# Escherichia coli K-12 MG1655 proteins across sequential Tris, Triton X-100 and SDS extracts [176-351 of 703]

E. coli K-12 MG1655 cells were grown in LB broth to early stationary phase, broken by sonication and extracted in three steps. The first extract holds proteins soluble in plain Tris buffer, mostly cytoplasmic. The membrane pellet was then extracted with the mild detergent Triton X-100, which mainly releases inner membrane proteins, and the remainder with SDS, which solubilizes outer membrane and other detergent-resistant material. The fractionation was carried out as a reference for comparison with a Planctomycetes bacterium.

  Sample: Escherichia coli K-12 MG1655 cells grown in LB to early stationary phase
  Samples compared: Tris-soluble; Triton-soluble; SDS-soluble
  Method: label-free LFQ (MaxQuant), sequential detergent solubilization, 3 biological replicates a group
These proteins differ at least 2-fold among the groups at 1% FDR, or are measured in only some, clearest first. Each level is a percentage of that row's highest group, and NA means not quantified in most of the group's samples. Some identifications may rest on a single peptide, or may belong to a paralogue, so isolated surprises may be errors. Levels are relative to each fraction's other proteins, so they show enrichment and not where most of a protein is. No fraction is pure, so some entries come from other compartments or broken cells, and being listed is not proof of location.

  tpx	Tris-soluble = 100, Triton-soluble = 9, SDS-soluble = NA
  mrcB	Tris-soluble = NA, Triton-soluble = 7, SDS-soluble = 100
  ybeL	Tris-soluble = 100, Triton-soluble = 47, SDS-soluble = 11
  rpoB	Tris-soluble = 100, Triton-soluble = 4, SDS-soluble = 32
  ftsY	Tris-soluble = 12, Triton-soluble = 100, SDS-soluble = 19
  ydjY	Tris-soluble = NA, Triton-soluble = 100, SDS-soluble = 8
  nuoE	Tris-soluble = 14, Triton-soluble = 100, SDS-soluble = 14
  accD	Tris-soluble = 9, Triton-soluble = 100, SDS-soluble = 32
  tig	Tris-soluble = 100, Triton-soluble = 79, SDS-soluble = 14
  recA	Tris-soluble = 14, Triton-soluble = 60, SDS-soluble = 100
  lpoA	Tris-soluble = NA, Triton-soluble = 100, SDS-soluble = 9
  fabI	Tris-soluble = 100, Triton-soluble = 7, SDS-soluble = NA
  rpoA	Tris-soluble = 100, Triton-soluble = 14, SDS-soluble = 42
  flu	Tris-soluble = NA, Triton-soluble = 7, SDS-soluble = 100
  rhlB	Tris-soluble = 20, Triton-soluble = 15, SDS-soluble = 100
  oppC	Tris-soluble = NA, Triton-soluble = 100, SDS-soluble = 10
  tpiA	Tris-soluble = 100, Triton-soluble = 8, SDS-soluble = NA
  macA	Tris-soluble = NA, Triton-soluble = 8, SDS-soluble = 100
  gabD	Tris-soluble = 100, Triton-soluble = 6, SDS-soluble = NA
  emtA	Tris-soluble = NA, Triton-soluble = 8, SDS-soluble = 100
  murA	Tris-soluble = 100, Triton-soluble = NA, SDS-soluble = 10
  degP	Tris-soluble = 15, Triton-soluble = 100, SDS-soluble = 87
  dxs	Tris-soluble = 11, Triton-soluble = 100, SDS-soluble = 38
  malT	Tris-soluble = 11, Triton-soluble = 25, SDS-soluble = 100
  sohB	Tris-soluble = NA, Triton-soluble = 12, SDS-soluble = 100
  fdoG	Tris-soluble = NA, Triton-soluble = 100, SDS-soluble = 7
  narH	Tris-soluble = NA, Triton-soluble = 100, SDS-soluble = 13
  glpC	Tris-soluble = 12, Triton-soluble = 89, SDS-soluble = 100
  rpsA	Tris-soluble = 100, Triton-soluble = 11, SDS-soluble = 29
  mlaA	Tris-soluble = NA, Triton-soluble = 12, SDS-soluble = 100
  mscS	Tris-soluble = NA, Triton-soluble = 100, SDS-soluble = 9
  lpoB	Tris-soluble = NA, Triton-soluble = 100, SDS-soluble = 10
  trxA	Tris-soluble = 100, Triton-soluble = 12, SDS-soluble = NA
  ompT	Tris-soluble = NA, Triton-soluble = 15, SDS-soluble = 100
  yggE	Tris-soluble = 10, Triton-soluble = 100, SDS-soluble = NA
  hrpA	Tris-soluble = 8, Triton-soluble = NA, SDS-soluble = 100
  rplE	Tris-soluble = 17, Triton-soluble = 100, SDS-soluble = 88
  rplJ	Tris-soluble = 17, Triton-soluble = 100, SDS-soluble = 26
  metG	Tris-soluble = 100, Triton-soluble = 9, SDS-soluble = NA
  lhgD	Tris-soluble = NA, Triton-soluble = 100, SDS-soluble = 9
  ubiK	Tris-soluble = 15, Triton-soluble = 100, SDS-soluble = NA
  narZ	Tris-soluble = NA, Triton-soluble = 100, SDS-soluble = 14
  fiu	Tris-soluble = NA, Triton-soluble = 10, SDS-soluble = 100
  btuB	Tris-soluble = NA, Triton-soluble = 13, SDS-soluble = 100
  arcA	Tris-soluble = 100, Triton-soluble = 11, SDS-soluble = 10
  rplN	Tris-soluble = 13, Triton-soluble = 21, SDS-soluble = 100
  fdoH	Tris-soluble = NA, Triton-soluble = 100, SDS-soluble = 10
  nuoI	Tris-soluble = NA, Triton-soluble = 100, SDS-soluble = 13
  oppB	Tris-soluble = NA, Triton-soluble = 100, SDS-soluble = 14
  clpB	Tris-soluble = 100, Triton-soluble = 18, SDS-soluble = 10
  rpsJ	Tris-soluble = 19, Triton-soluble = 100, SDS-soluble = 71
  dolP	Tris-soluble = NA, Triton-soluble = 100, SDS-soluble = 15
  tdcB	Tris-soluble = 18, Triton-soluble = 58, SDS-soluble = 100
  cysZ	Tris-soluble = NA, Triton-soluble = 100, SDS-soluble = 15
  gatA	Tris-soluble = 100, Triton-soluble = 11, SDS-soluble = 31
  rplB	Tris-soluble = 100, Triton-soluble = 8, SDS-soluble = 59
  asnA	Tris-soluble = 100, Triton-soluble = 15, SDS-soluble = 10
  ihfB	Tris-soluble = 100, Triton-soluble = NA, SDS-soluble = 13
  lon	Tris-soluble = 75, Triton-soluble = 15, SDS-soluble = 100
  rlpA	Tris-soluble = NA, Triton-soluble = 100, SDS-soluble = 16
  fecA	Tris-soluble = NA, Triton-soluble = 17, SDS-soluble = 100
  secA	Tris-soluble = 16, Triton-soluble = 48, SDS-soluble = 100
  yagU	Tris-soluble = NA, Triton-soluble = 100, SDS-soluble = 17
  rne	Tris-soluble = 19, Triton-soluble = 31, SDS-soluble = 100
  rpsH	Tris-soluble = 100, Triton-soluble = 17, SDS-soluble = 23
  yhiI	Tris-soluble = NA, Triton-soluble = 100, SDS-soluble = 20
  yajC	Tris-soluble = NA, Triton-soluble = 16, SDS-soluble = 100
  yeaG	Tris-soluble = 100, Triton-soluble = 19, SDS-soluble = 12
  eno	Tris-soluble = 100, Triton-soluble = 74, SDS-soluble = 21
  metQ	Tris-soluble = NA, Triton-soluble = 100, SDS-soluble = 16
  rplL	Tris-soluble = 24, Triton-soluble = 100, SDS-soluble = 19
  zipA	Tris-soluble = NA, Triton-soluble = 100, SDS-soluble = 13
  kdsA	Tris-soluble = 100, Triton-soluble = 9, SDS-soluble = NA
  radA	Tris-soluble = NA, Triton-soluble = 15, SDS-soluble = 100
  grpE	Tris-soluble = 100, Triton-soluble = 22, SDS-soluble = NA
  htpX	Tris-soluble = NA, Triton-soluble = 100, SDS-soluble = 19
  ybaL	Tris-soluble = NA, Triton-soluble = 100, SDS-soluble = 18
  prfB	Tris-soluble = 100, Triton-soluble = 14, SDS-soluble = NA
  hslO	Tris-soluble = 100, Triton-soluble = 12, SDS-soluble = 19
  ftsI	Tris-soluble = NA, Triton-soluble = 9, SDS-soluble = 100
  rpsF	Tris-soluble = 100, Triton-soluble = 18, SDS-soluble = 41
  glf	Tris-soluble = 100, Triton-soluble = NA, SDS-soluble = 14
  trpS	Tris-soluble = 100, Triton-soluble = 13, SDS-soluble = NA
  yajG	Tris-soluble = NA, Triton-soluble = 100, SDS-soluble = 18
  slt	Tris-soluble = 19, Triton-soluble = NA, SDS-soluble = 100
  ftsN	Tris-soluble = NA, Triton-soluble = 19, SDS-soluble = 100
  rpsK	Tris-soluble = 48, Triton-soluble = 16, SDS-soluble = 100
  metK	Tris-soluble = 100, Triton-soluble = 14, SDS-soluble = 21
  dacB	Tris-soluble = NA, Triton-soluble = 16, SDS-soluble = 100
  hyaA	Tris-soluble = 16, Triton-soluble = 100, SDS-soluble = 30
  ftsZ	Tris-soluble = 25, Triton-soluble = 100, SDS-soluble = 77
  raiA	Tris-soluble = 100, Triton-soluble = 15, SDS-soluble = NA
  rpsI	Tris-soluble = 100, Triton-soluble = 14, SDS-soluble = 83
  prc	Tris-soluble = 22, Triton-soluble = 100, SDS-soluble = 84
  rpsB	Tris-soluble = 25, Triton-soluble = 61, SDS-soluble = 100
  rplD	Tris-soluble = 25, Triton-soluble = 24, SDS-soluble = 100
  ybdG	Tris-soluble = NA, Triton-soluble = 100, SDS-soluble = 19
  mlaB	Tris-soluble = NA, Triton-soluble = 100, SDS-soluble = 21
  malE	Tris-soluble = 24, Triton-soluble = 100, SDS-soluble = NA
  pdeA	Tris-soluble = NA, Triton-soluble = 24, SDS-soluble = 100
  mrdA	Tris-soluble = NA, Triton-soluble = 19, SDS-soluble = 100
  hldE	Tris-soluble = 25, Triton-soluble = 62, SDS-soluble = 100
  minD	Tris-soluble = 26, Triton-soluble = 73, SDS-soluble = 100
  pepA	Tris-soluble = 19, Triton-soluble = NA, SDS-soluble = 100
  nupC	Tris-soluble = NA, Triton-soluble = 27, SDS-soluble = 100
  tdcF	Tris-soluble = 100, Triton-soluble = 40, SDS-soluble = 25
  glnQ	Tris-soluble = NA, Triton-soluble = 100, SDS-soluble = 25
  proP	Tris-soluble = NA, Triton-soluble = 100, SDS-soluble = 35
  murG	Tris-soluble = NA, Triton-soluble = 100, SDS-soluble = 22
  maoP	Tris-soluble = 100, Triton-soluble = 24, SDS-soluble = NA
  manZ	Tris-soluble = NA, Triton-soluble = 100, SDS-soluble = 24
  rplA	Tris-soluble = 100, Triton-soluble = 59, SDS-soluble = 26
  hsdM	Tris-soluble = 35, Triton-soluble = 100, SDS-soluble = 22
  gapA	Tris-soluble = 76, Triton-soluble = 100, SDS-soluble = 26
  djlA	Tris-soluble = NA, Triton-soluble = 27, SDS-soluble = 100
  thrA	Tris-soluble = 100, Triton-soluble = 29, SDS-soluble = 75
  nusA	Tris-soluble = 100, Triton-soluble = NA, SDS-soluble = 22
  proV	Tris-soluble = NA, Triton-soluble = 100, SDS-soluble = 38
  yjcE	Tris-soluble = NA, Triton-soluble = 100, SDS-soluble = 19
  malM	Tris-soluble = 88, Triton-soluble = 100, SDS-soluble = 23
  yajQ	Tris-soluble = 100, Triton-soluble = 26, SDS-soluble = NA
  dppD	Tris-soluble = NA, Triton-soluble = 100, SDS-soluble = 22
  glcF	Tris-soluble = NA, Triton-soluble = 100, SDS-soluble = 31
  surA	Tris-soluble = 25, Triton-soluble = 100, SDS-soluble = NA
  pdeK	Tris-soluble = NA, Triton-soluble = 26, SDS-soluble = 100
  glcD	Tris-soluble = 14, Triton-soluble = 100, SDS-soluble = NA
  nlpE	Tris-soluble = NA, Triton-soluble = 100, SDS-soluble = 17
  gadC	Tris-soluble = NA, Triton-soluble = 25, SDS-soluble = 100
  tnaB	Tris-soluble = NA, Triton-soluble = 23, SDS-soluble = 100
  yfdI	Tris-soluble = NA, Triton-soluble = 24, SDS-soluble = 100
  rapA	Tris-soluble = 100, Triton-soluble = NA, SDS-soluble = 24
  upp	Tris-soluble = 100, Triton-soluble = 21, SDS-soluble = NA
  metN	Tris-soluble = NA, Triton-soluble = 100, SDS-soluble = 27
  rpsG	Tris-soluble = 100, Triton-soluble = 20, SDS-soluble = 58
  uvrY	Tris-soluble = 39, Triton-soluble = 28, SDS-soluble = 100
  tatE	Tris-soluble = NA, Triton-soluble = 100, SDS-soluble = 23
  glyQ	Tris-soluble = 39, Triton-soluble = 32, SDS-soluble = 100
  yedE	Tris-soluble = NA, Triton-soluble = 29, SDS-soluble = 100
  rpoD	Tris-soluble = 56, Triton-soluble = 22, SDS-soluble = 100
  letB	Tris-soluble = NA, Triton-soluble = 27, SDS-soluble = 100
  hemL	Tris-soluble = 100, Triton-soluble = NA, SDS-soluble = 18
  ydcL	Tris-soluble = NA, Triton-soluble = 100, SDS-soluble = 20
  degQ	Tris-soluble = 19, Triton-soluble = 100, SDS-soluble = 73
  hdeB	Tris-soluble = 100, Triton-soluble = 22, SDS-soluble = NA
  mgtA	Tris-soluble = NA, Triton-soluble = 100, SDS-soluble = 29
  wecG	Tris-soluble = NA, Triton-soluble = 100, SDS-soluble = 28
  osmE	Tris-soluble = NA, Triton-soluble = 100, SDS-soluble = 33
  paeA	Tris-soluble = NA, Triton-soluble = 100, SDS-soluble = 25
  rbfA	Tris-soluble = 46, Triton-soluble = 100, SDS-soluble = 29
  nusG	Tris-soluble = 100, Triton-soluble = 79, SDS-soluble = 19
  hypE	Tris-soluble = 25, Triton-soluble = 100, SDS-soluble = 90
  tolC	Tris-soluble = NA, Triton-soluble = 23, SDS-soluble = 100
  ybeZ	Tris-soluble = 100, Triton-soluble = 41, SDS-soluble = 32
  rbsB	Tris-soluble = 33, Triton-soluble = 100, SDS-soluble = NA
  frdC	Tris-soluble = NA, Triton-soluble = 100, SDS-soluble = 24
  groEL	Tris-soluble = 100, Triton-soluble = 51, SDS-soluble = 24
  treA	Tris-soluble = 100, Triton-soluble = 26, SDS-soluble = NA
  alaA	Tris-soluble = 26, Triton-soluble = 56, SDS-soluble = 100
  yibN	Tris-soluble = NA, Triton-soluble = 100, SDS-soluble = 33
  fadL	Tris-soluble = NA, Triton-soluble = 100, SDS-soluble = 32
  rplC	Tris-soluble = 100, Triton-soluble = 17, SDS-soluble = 21
  guaB	Tris-soluble = 100, Triton-soluble = 69, SDS-soluble = 28
  ykgG	Tris-soluble = 31, Triton-soluble = 100, SDS-soluble = NA
  rpsT	Tris-soluble = 29, Triton-soluble = 100, SDS-soluble = 25
  suhB	Tris-soluble = 100, Triton-soluble = 45, SDS-soluble = 33
  artP	Tris-soluble = NA, Triton-soluble = 100, SDS-soluble = 26
  rpmE	Tris-soluble = 73, Triton-soluble = 100, SDS-soluble = 23
  rodZ	Tris-soluble = NA, Triton-soluble = 47, SDS-soluble = 100
  prs	Tris-soluble = 100, Triton-soluble = 30, SDS-soluble = 87
  tyrR	Tris-soluble = 23, Triton-soluble = 44, SDS-soluble = 100
  rplM	Tris-soluble = 31, Triton-soluble = 50, SDS-soluble = 100
  blc	Tris-soluble = NA, Triton-soluble = 100, SDS-soluble = 31
  hybO	Tris-soluble = NA, Triton-soluble = 100, SDS-soluble = 30
  yqjK	Tris-soluble = NA, Triton-soluble = 32, SDS-soluble = 100
  atpC	Tris-soluble = NA, Triton-soluble = 100, SDS-soluble = 30
  yhjD	Tris-soluble = NA, Triton-soluble = 100, SDS-soluble = 34